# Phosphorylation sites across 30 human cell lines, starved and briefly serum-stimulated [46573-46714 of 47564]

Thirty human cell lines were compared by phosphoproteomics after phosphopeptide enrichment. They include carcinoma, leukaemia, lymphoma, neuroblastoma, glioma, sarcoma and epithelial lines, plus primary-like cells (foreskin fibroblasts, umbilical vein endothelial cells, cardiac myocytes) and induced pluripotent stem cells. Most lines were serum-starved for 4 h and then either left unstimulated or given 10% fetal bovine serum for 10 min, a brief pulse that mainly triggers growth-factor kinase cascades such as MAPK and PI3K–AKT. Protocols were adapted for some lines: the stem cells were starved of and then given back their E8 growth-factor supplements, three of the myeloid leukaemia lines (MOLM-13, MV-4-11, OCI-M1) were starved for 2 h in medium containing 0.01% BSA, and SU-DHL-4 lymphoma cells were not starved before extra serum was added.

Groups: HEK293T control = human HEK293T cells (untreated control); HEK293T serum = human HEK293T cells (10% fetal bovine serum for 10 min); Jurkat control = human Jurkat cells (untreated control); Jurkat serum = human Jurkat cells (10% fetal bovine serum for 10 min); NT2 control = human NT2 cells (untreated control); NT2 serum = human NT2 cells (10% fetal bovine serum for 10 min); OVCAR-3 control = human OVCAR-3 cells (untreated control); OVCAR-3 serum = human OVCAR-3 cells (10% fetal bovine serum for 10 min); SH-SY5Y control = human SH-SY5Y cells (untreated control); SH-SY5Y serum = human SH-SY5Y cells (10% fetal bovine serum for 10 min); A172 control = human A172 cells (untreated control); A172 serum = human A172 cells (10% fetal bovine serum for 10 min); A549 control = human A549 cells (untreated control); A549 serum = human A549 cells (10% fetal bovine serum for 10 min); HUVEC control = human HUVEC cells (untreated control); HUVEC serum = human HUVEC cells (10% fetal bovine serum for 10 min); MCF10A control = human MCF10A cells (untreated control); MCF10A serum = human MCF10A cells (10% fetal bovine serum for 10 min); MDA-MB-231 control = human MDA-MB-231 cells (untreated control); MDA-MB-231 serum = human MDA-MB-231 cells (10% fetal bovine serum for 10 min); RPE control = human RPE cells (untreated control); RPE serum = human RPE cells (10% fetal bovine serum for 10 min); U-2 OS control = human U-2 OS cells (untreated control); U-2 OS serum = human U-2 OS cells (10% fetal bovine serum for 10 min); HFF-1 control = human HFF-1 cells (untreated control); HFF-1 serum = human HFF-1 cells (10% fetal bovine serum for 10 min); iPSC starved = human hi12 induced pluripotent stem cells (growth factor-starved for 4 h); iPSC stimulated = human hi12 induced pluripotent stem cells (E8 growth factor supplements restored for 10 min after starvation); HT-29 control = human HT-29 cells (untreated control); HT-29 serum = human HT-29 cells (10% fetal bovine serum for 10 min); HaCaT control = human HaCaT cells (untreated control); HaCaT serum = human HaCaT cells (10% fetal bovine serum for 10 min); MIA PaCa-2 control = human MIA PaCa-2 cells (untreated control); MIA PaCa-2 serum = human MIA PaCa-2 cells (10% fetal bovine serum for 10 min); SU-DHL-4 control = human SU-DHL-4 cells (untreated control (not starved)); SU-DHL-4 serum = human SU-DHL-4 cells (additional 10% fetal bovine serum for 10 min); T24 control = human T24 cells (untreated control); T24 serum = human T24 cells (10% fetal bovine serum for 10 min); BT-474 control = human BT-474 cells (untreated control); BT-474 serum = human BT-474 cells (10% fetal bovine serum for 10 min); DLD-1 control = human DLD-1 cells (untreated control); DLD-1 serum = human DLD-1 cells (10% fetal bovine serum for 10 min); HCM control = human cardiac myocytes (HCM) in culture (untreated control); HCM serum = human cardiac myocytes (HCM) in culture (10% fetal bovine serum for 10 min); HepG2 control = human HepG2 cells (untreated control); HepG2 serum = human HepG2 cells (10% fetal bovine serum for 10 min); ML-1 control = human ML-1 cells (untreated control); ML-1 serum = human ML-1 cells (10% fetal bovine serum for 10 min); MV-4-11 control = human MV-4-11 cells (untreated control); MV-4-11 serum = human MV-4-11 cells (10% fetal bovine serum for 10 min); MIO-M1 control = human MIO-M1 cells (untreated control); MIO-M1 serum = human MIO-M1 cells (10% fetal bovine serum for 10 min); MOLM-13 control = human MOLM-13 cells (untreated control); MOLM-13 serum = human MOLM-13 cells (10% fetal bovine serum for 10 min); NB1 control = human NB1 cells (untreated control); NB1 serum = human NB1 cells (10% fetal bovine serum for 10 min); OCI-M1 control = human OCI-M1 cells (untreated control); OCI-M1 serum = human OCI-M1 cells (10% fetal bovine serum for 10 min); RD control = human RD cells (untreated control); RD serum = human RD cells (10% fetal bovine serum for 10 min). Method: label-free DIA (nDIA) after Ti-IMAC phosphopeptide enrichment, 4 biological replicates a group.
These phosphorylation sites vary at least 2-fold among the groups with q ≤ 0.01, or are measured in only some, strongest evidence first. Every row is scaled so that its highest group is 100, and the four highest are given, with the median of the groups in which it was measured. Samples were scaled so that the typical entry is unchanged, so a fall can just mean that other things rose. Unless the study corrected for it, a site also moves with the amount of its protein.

| gene | site | accession | levels |
| --- | --- | --- | --- |
| STRIP1 | S339 | Q5VSL9 | NB1 serum (100), NB1 control (100), SH-SY5Y control (37), SH-SY5Y serum (36) |
| DST | S2239 | Q03001 | HCM serum (100), HCM control (88), HFF-1 control (34), HFF-1 serum (23) |
| CEP250 | S2186 | Q9BV73 | MV-4-11 serum (100), MV-4-11 control (19) |
| DNAJB1 | S252 | P25685 | Jurkat control (100), Jurkat serum (18) |
| CARD11 | S535 | Q9BXL7 | HUVEC serum (100), HUVEC control (77), A172 control (47), A172 serum (40) |
| EME1 | S17 | Q96AY2 | OCI-M1 control (100), OCI-M1 serum (77), A549 serum (27), A549 control (18) |
| STON2 | S249 | Q8WXE9 | OCI-M1 serum (100), OCI-M1 control (18) |
| NCOA2 | T773 | Q15596 | OVCAR-3 serum (100), OVCAR-3 control (18) |
| ECT2 | S891 | Q9H8V3 | iPSC starved (100), BT-474 control (63), iPSC stimulated (61), BT-474 serum (25) |
| BCL9 | T1060 | O00512 | MCF10A serum (100), MCF10A control (19) |
| CC2D2B | S894 and/or T901 | Q6DHV5 | NB1 control (100), NB1 serum (36) |
| JHY | S623 | Q6NUN7 | HEK293T serum (100), HEK293T control (62), RPE serum (52), RPE control (30) |
| PROSER3 | S454 | Q2NL68 | OCI-M1 serum (100), MOLM-13 serum (97), U-2 OS control (92), MOLM-13 control (88), median of 10 (75) |
| LMO7 | S1449 | Q8WWI1 | HFF-1 control (100), A172 control (58), A172 serum (27), HFF-1 serum (18) |
| RPH3A | S263 | Q9Y2J0 | SH-SY5Y control (100), SH-SY5Y serum (69), NB1 serum (50), NB1 control (41) |
| OTUD5 | S489 | Q96G74 | HEK293T control (100), HEK293T serum (69), Jurkat serum (37), Jurkat control (27) |
| PPIP5K2 | S1180 | O43314 | MV-4-11 control (100), OVCAR-3 control (88), OVCAR-3 serum (74), MV-4-11 serum (58), median of 8 (48) |
| LIME1 | S293 | Q9H400 | HT-29 serum (100), HT-29 control (44), A172 control (33), A172 serum (20) |
| USP48 | T954 | Q86UV5 | OCI-M1 serum (100), OCI-M1 control (92), SU-DHL-4 control (60), SU-DHL-4 serum (56), median of 6 (56) |
| MYO18B | S2193 | Q8IUG5 | U-2 OS control (100), U-2 OS serum (69), OCI-M1 serum (55), OCI-M1 control (53), median of 6 (53) |
| TP53BP1 | S259 | Q12888 | HUVEC serum (100), HUVEC control (55), RD serum (25), RD control (23) |
| SON | S1766 | P18583 | U-2 OS serum (100), U-2 OS control (20) |
| GPN1 | S13 | Q9HCN4 | NT2 serum (100), NT2 control (83), MIA PaCa-2 serum (67), T24 control (34), median of 8 (29) |
| ANXA2 | Y316 | P07355 | HFF-1 control (100), HFF-1 serum (92), HUVEC serum (55), A549 control (48), median of 6 (48) |
| ANKRD34B | S196 | A5PLL1 | OVCAR-3 serum (100), OVCAR-3 control (31) |
| HECTD1 | Y1158 and/or S1161 | Q9ULT8 | MDA-MB-231 serum (100), MDA-MB-231 control (34) |
| USP36 | T521 | Q9P275 | OCI-M1 control (100), OCI-M1 serum (84), MOLM-13 control (38), MOLM-13 serum (25), median of 6 (25) |
| SND1 | T134 | Q7KZF4 | T24 serum (100), T24 control (25) |
| SDK2 | S1999 and/or S2003 | Q58EX2 | HEK293T control (100), HEK293T serum (96), U-2 OS serum (48), U-2 OS control (27) |
| NCOR2 | T1566 | Q9Y618 | HT-29 control (100), HT-29 serum (60), OVCAR-3 control (59), OVCAR-3 serum (33) |
| GLI2 | S1378 | P10070 | U-2 OS control (100), U-2 OS serum (23) |
| PLEC | S714 | Q15149 | MCF10A control (100), MCF10A serum (57), HT-29 serum (53), HT-29 control (21) |
| LRP6 | S1450 | O75581 | A549 serum (100), ML-1 control (100), MDA-MB-231 control (96), U-2 OS control (86), median of 8 (51) |
| WWC3 | S628 | Q9ULE0 | ML-1 serum (100), ML-1 control (42), BT-474 serum (33), BT-474 control (19) |
| TJP1 | S995 | Q07157 | ML-1 serum (100), ML-1 control (19) |
| LIN28A | S120 | Q9H9Z2 | NT2 control (100), NT2 serum (87), iPSC starved (59), iPSC stimulated (38) |
| TCEAL8 | T65 | Q8IYN2 | OVCAR-3 control (100), OVCAR-3 serum (72), NT2 control (58), OCI-M1 serum (48), median of 8 (45) |
| KCNB1 | T733 | Q14721 | A172 control (100), MCF10A control (93), A172 serum (90), U-2 OS control (77), median of 10 (50) |
| COL26A1 | T198 | Q96A83 | iPSC stimulated (100), iPSC starved (97), OVCAR-3 serum (57), OVCAR-3 control (43), median of 6 (43) |
| SPATC1L | S177 | Q9H0A9 | iPSC stimulated (100), OVCAR-3 serum (60), iPSC starved (52), HFF-1 serum (37), median of 6 (37) |
| NEK1 | S248 and/or S251 | Q96PY6 | HepG2 control (100), HepG2 serum (84), NB1 control (80), NB1 serum (27) |
| NAV2 | T1510 | Q8IVL1 | RD serum (100), RD control (95), MIO-M1 control (68), ML-1 control (66), median of 8 (65) |
| MYRF | T265 | Q9Y2G1 | U-2 OS serum (100), U-2 OS control (18) |
| HGH1 | T223 | Q9BTY7 | HCM serum (100), HCM control (51), iPSC starved (21), iPSC stimulated (18) |
| IGDCC4 | S1051 | Q8TDY8 | RD serum (100), RD control (19) |
| CD84 | Y279 | Q9UIB8 | OCI-M1 serum (100), OCI-M1 control (84), MOLM-13 control (52), MOLM-13 serum (30) |
| NUP133 | S44 | Q8WUM0 | RD control (100), MIA PaCa-2 control (83), RD serum (80), HUVEC control (77), median of 14 (64) |
| WAC | S351 | Q9BTA9 | HaCaT serum (100), HaCaT control (22) |
| MADD | S230 | Q8WXG6 | A172 serum (100), A172 control (20) |
| PRKCB | S258 | P05771 | MOLM-13 serum (100), MOLM-13 control (91), MV-4-11 control (47), MV-4-11 serum (34), median of 6 (34) |
| KPNB1 | S12 | Q14974 | MIA PaCa-2 control (100), MIA PaCa-2 serum (42), OCI-M1 control (42), MDA-MB-231 control (38), median of 6 (38) |
| CASZ1 | S168 | Q86V15 | HT-29 serum (100), HT-29 control (60), HaCaT control (37), HaCaT serum (18) |
| NGFR | S132 | P08138 | RD control (100), RD serum (28) |
| RAB40B | S265 | Q12829 | HCM serum (100), ML-1 serum (90), HCM control (75), A549 control (58), median of 8 (31) |
| KCNH2 | S140 | Q12809 | NB1 control (100), NB1 serum (98), SH-SY5Y serum (49), SH-SY5Y control (36) |
| OGT | S1045 | O15294 | MIA PaCa-2 control (100), MIA PaCa-2 serum (68), Jurkat control (28), Jurkat serum (18) |
| UBAP1 | T112 | Q9NZ09 | BT-474 control (100), BT-474 serum (19) |
| RAB44 | T764 | Q7Z6P3 | MOLM-13 control (100), MOLM-13 serum (84), MV-4-11 control (37), MV-4-11 serum (36) |
| ZNF862 | S1097 | O60290 | MIO-M1 serum (100), MIO-M1 control (18) |
| ROBO1 | Y1038 | Q9Y6N7 | RD control (100), RD serum (73), MCF10A control (64), MCF10A serum (55), median of 6 (55) |
| SHANK3 | S1202 | Q9BYB0 | HUVEC control (100), HUVEC serum (35) |
| RBM12 | S525 | Q9NTZ6 | OVCAR-3 control (100), SU-DHL-4 control (95), OCI-M1 control (66), SU-DHL-4 serum (60), median of 10 (41) |
| VAV1 | Y267 | P15498 | SU-DHL-4 serum (100), SU-DHL-4 control (99), Jurkat control (26), Jurkat serum (21) |
| MBLAC1 | S61 | A4D2B0 | SU-DHL-4 serum (100), SU-DHL-4 control (88), A172 control (46), A172 serum (36) |
| RPAP3 | S489 | Q9H6T3 | A549 serum (100), A549 control (24) |
| DDX24 | S166 | Q9GZR7 | HFF-1 serum (100), HFF-1 control (29) |
| BIN2 | S310 | Q9UBW5 | MOLM-13 serum (100), MOLM-13 control (21) |
| TNS2 | S294 | Q63HR2 | HCM serum (100), HCM control (21) |
| RSF1 | S1247 | Q96T23 | OVCAR-3 serum (100), OVCAR-3 control (20) |
| APC | S2671 | P25054 | OVCAR-3 serum (100), OVCAR-3 control (23) |
| EMCN | T242 and/or T245 | Q9ULC0 | HCM control (100), HCM serum (23) |
| VMA22 | T110 | Q96NT0 | Jurkat serum (100), MCF10A serum (91), Jurkat control (85), MOLM-13 serum (75), median of 8 (72) |
| EIF4A2 | Y71 | Q14240 | SU-DHL-4 control (100), SU-DHL-4 serum (85), RD control (32), RD serum (31) |
| ARHGAP9 | S557 | Q9BRR9 | MCF10A serum (100), MCF10A control (49), Jurkat control (47), Jurkat serum (41) |
| ERBIN | S704 | Q96RT1 | OVCAR-3 serum (100), A172 serum (87), A172 control (39), OVCAR-3 control (19) |
| DYNC1I2 | S87 | Q13409 | HFF-1 serum (100), HFF-1 control (35) |
| USP24 | T888 | Q9UPU5 | SU-DHL-4 serum (100), SU-DHL-4 control (19) |
| MICALL2 | S475 | Q8IY33 | HT-29 control (100), U-2 OS control (75), MIO-M1 control (75), MIO-M1 serum (68), median of 10 (57) |
| NDC1 | S619 | Q9BTX1 | MDA-MB-231 control (100), MDA-MB-231 serum (79), MIA PaCa-2 serum (59), MIA PaCa-2 control (26) |
| ITGB4 | S1208 | P16144 | DLD-1 control (100), DLD-1 serum (22) |
| FDFT1 | Y14 | P37268 | MOLM-13 control (100), MOLM-13 serum (18) |
| DDX50 | T148 | Q9BQ39 | MOLM-13 serum (100), MOLM-13 control (72), OCI-M1 control (44), OCI-M1 serum (37), median of 6 (37) |
| DYNC1I2 | S78 | Q13409 | HFF-1 serum (100), HFF-1 control (35) |
| SH2D3A | S56 | Q9BRG2 | DLD-1 serum (100), DLD-1 control (98), OVCAR-3 control (64), iPSC starved (27), median of 6 (27) |
| NCOA6 | S212 | Q14686 | MCF10A serum (100), MCF10A control (80), HT-29 control (46), HT-29 serum (33) |
| TCP1 | S119 | P17987 | SU-DHL-4 control (100), SU-DHL-4 serum (19) |
| ACACB | S192 | O00763 | ML-1 control (100), ML-1 serum (100), HepG2 control (64), HepG2 serum (40) |
| DYNC1I2 | Y80 | Q13409 | HFF-1 serum (100), HFF-1 control (35) |
| ARID1B | S841 | Q8NFD5 | MDA-MB-231 control (100), MDA-MB-231 serum (25) |
| MLST8 | S43 | Q9BVC4 | ML-1 serum (100), OCI-M1 serum (91), OCI-M1 control (71), MOLM-13 serum (63), median of 8 (38) |
| RAB44 | S569 | Q7Z6P3 | MOLM-13 control (100), MOLM-13 serum (95), MV-4-11 serum (52), MV-4-11 control (45) |
| EPRS1 | T1411 | P07814 | RD control (100), RD serum (19) |
| NRBP1 | S363 | Q9UHY1 | NB1 serum (100), NB1 control (96), RD control (30), RD serum (28) |
| WIZ | S1475 | O95785 | BT-474 serum (100), BT-474 control (20) |
| FAM13B | S6 | Q9NYF5 | MIO-M1 serum (100), MIO-M1 control (96), ML-1 control (72), Jurkat control (69), median of 10 (58) |
| PLEKHA4 | S531 | Q9H4M7 | MIA PaCa-2 serum (100), MIA PaCa-2 control (18) |
| HMGXB4 | T505 | Q9UGU5 | HUVEC control (100), HUVEC serum (18) |
| ZFR | S721 | Q96KR1 | OCI-M1 control (100), OCI-M1 serum (93), RD control (60), MDA-MB-231 serum (37), median of 8 (36) |
| DNAJA4 | S18 | Q8WW22 | HT-29 serum (100), HT-29 control (81), BT-474 control (24), BT-474 serum (22) |
| PRR11 | T33 | Q96HE9 | BT-474 serum (100), OVCAR-3 serum (89), OVCAR-3 control (85), BT-474 control (75), median of 8 (37) |
| MRTFB | T108 | Q9ULH7 | BT-474 control (100), BT-474 serum (20) |
| BLTP1 | T2607 | Q2LD37 | ML-1 serum (100), ML-1 control (77), U-2 OS serum (39), U-2 OS control (20) |
| SVIL | S961 | O95425 | HaCaT control (100), HaCaT serum (86), HCM serum (40), HCM control (23) |
| NCAPD3 | S9 | P42695 | MOLM-13 control (100), MOLM-13 serum (78), SU-DHL-4 control (62), SU-DHL-4 serum (53), median of 8 (43) |
| LAS1L | S246 | Q9Y4W2 | OVCAR-3 serum (100), OVCAR-3 control (59), T24 serum (26), T24 control (20) |
| HNRNPA2B1 | T140 | P22626 | MOLM-13 serum (100), SU-DHL-4 serum (79), SU-DHL-4 control (72), OCI-M1 serum (51), median of 6 (51) |
| RPA1 | S38 | P27694 | SU-DHL-4 control (100), SU-DHL-4 serum (85), T24 control (83), HT-29 serum (68), median of 60 (41) |
| PUM2 | S85 | Q8TB72 | iPSC stimulated (100), iPSC starved (20) |
| RAB15 | T64 | P59190 | SU-DHL-4 serum (100), SU-DHL-4 control (89), MOLM-13 serum (45), MOLM-13 control (42) |
| CALD1 | T689 | Q05682 | MIO-M1 serum (100), MIO-M1 control (87), HUVEC serum (28), HUVEC control (28) |
| CASP8AP2 | S1253 | Q9UKL3 | SU-DHL-4 serum (100), SU-DHL-4 control (64), MV-4-11 control (60), MOLM-13 serum (31), median of 8 (30) |
| STARD8 | S108 | Q92502 | MOLM-13 serum (100), OCI-M1 control (86), MOLM-13 control (85), OCI-M1 serum (80), median of 8 (51) |
| BCOR | S340 | Q6W2J9 | HEK293T control (100), HEK293T serum (76), SH-SY5Y control (68), SH-SY5Y serum (44), median of 6 (44) |
| ERC1 | T954 | Q8IUD2 | iPSC stimulated (100), iPSC starved (88), HaCaT control (32), HaCaT serum (24) |
| DOK7 | S246 | Q18PE1 | OVCAR-3 serum (100), OVCAR-3 control (90), BT-474 serum (36), RD serum (32), median of 6 (32) |
| MYOF | T1126 | Q9NZM1 | HCM control (100), MIO-M1 serum (66), HaCaT control (60), ML-1 control (46), median of 12 (35) |
| ZMYND8 | S630 | Q9ULU4 | NT2 control (100), T24 control (94), T24 serum (76), NT2 serum (55), median of 6 (55) |
| RESF1 | S764 | Q9HCM1 | T24 serum (100), OCI-M1 serum (91), OCI-M1 control (83), T24 control (36), median of 6 (36) |
| CSNK1G1 | S339 | Q9HCP0 | OCI-M1 control (100), OCI-M1 serum (19) |
| POGZ | T258 | Q7Z3K3 | NB1 serum (100), NB1 control (35) |
| DHX29 | S43 | Q7Z478 | HEK293T control (100), HEK293T serum (81), HUVEC serum (78), HUVEC control (63), median of 8 (63) |
| XRN1 | S1328 | Q8IZH2 | HCM control (100), HCM serum (19) |
| SCEL | S272 | O95171 | HaCaT serum (100), MCF10A serum (57), MCF10A control (37), HaCaT control (37), median of 8 (32) |
| MORC4 | T513 | Q8TE76 | BT-474 control (100), BT-474 serum (69), HepG2 serum (57), T24 control (53), median of 8 (41) |
| PCLO | S4394 | Q9Y6V0 | NB1 control (100), NB1 serum (23) |
| FAM171B | S199 | Q6P995 | ML-1 serum (100), ML-1 control (98), SH-SY5Y serum (74), SH-SY5Y control (59), median of 6 (59) |
| PSD | S10 | A5PKW4 | DLD-1 control (100), DLD-1 serum (29) |
| BPTF | S547 | Q12830 | SU-DHL-4 control (100), SU-DHL-4 serum (72), Jurkat serum (45), MOLM-13 serum (40), median of 6 (40) |
| CABLES1 | T501 | Q8TDN4 | A549 control (100), A549 serum (89), HEK293T control (34), HEK293T serum (27), median of 6 (27) |
| KRT5 | S26 | P13647 | HaCaT control (100), HaCaT serum (59), MCF10A control (37), MCF10A serum (28) |
| CENPF | T151 | P49454 | SH-SY5Y serum (100), OVCAR-3 serum (62), OVCAR-3 control (52), SH-SY5Y control (25) |
| TJP1 | Y895 | Q07157 | OVCAR-3 serum (100), OVCAR-3 control (29) |
| L1TD1 | S797 | Q5T7N2 | iPSC stimulated (100), NT2 serum (67), iPSC starved (59), NT2 control (27) |
| BMP2K | S945 | Q9NSY1 | U-2 OS serum (100), U-2 OS control (21) |
| ADGRL1 | S1133 | O94910 | OVCAR-3 control (100), OVCAR-3 serum (25) |
| RNF169 | T522 | Q8NCN4 | MV-4-11 control (100), MV-4-11 serum (49), OVCAR-3 control (43), OVCAR-3 serum (19) |
| MAGI1 | S591 | Q96QZ7 | iPSC stimulated (100), iPSC starved (64), OCI-M1 serum (53), OCI-M1 control (27) |
| BRPF3 | T918 | Q9ULD4 | iPSC starved (100), iPSC stimulated (99), HEK293T control (40), HEK293T serum (26) |
| DIAPH1 | Y130 | O60610 | OCI-M1 serum (100), OCI-M1 control (65), MV-4-11 control (53), MV-4-11 serum (53), median of 8 (32) |
| MAP2K4 | S5 | P45985 | BT-474 serum (100), BT-474 control (96), MV-4-11 serum (40), MV-4-11 control (36) |
| TBC1D12 | S115 | O60347 | HEK293T control (100), MDA-MB-231 serum (93), OCI-M1 serum (76), OCI-M1 control (74), median of 6 (74) |
| SLC44A1 | S656 | Q8WWI5 | MV-4-11 control (100), MV-4-11 serum (87), MOLM-13 control (41), MOLM-13 serum (27) |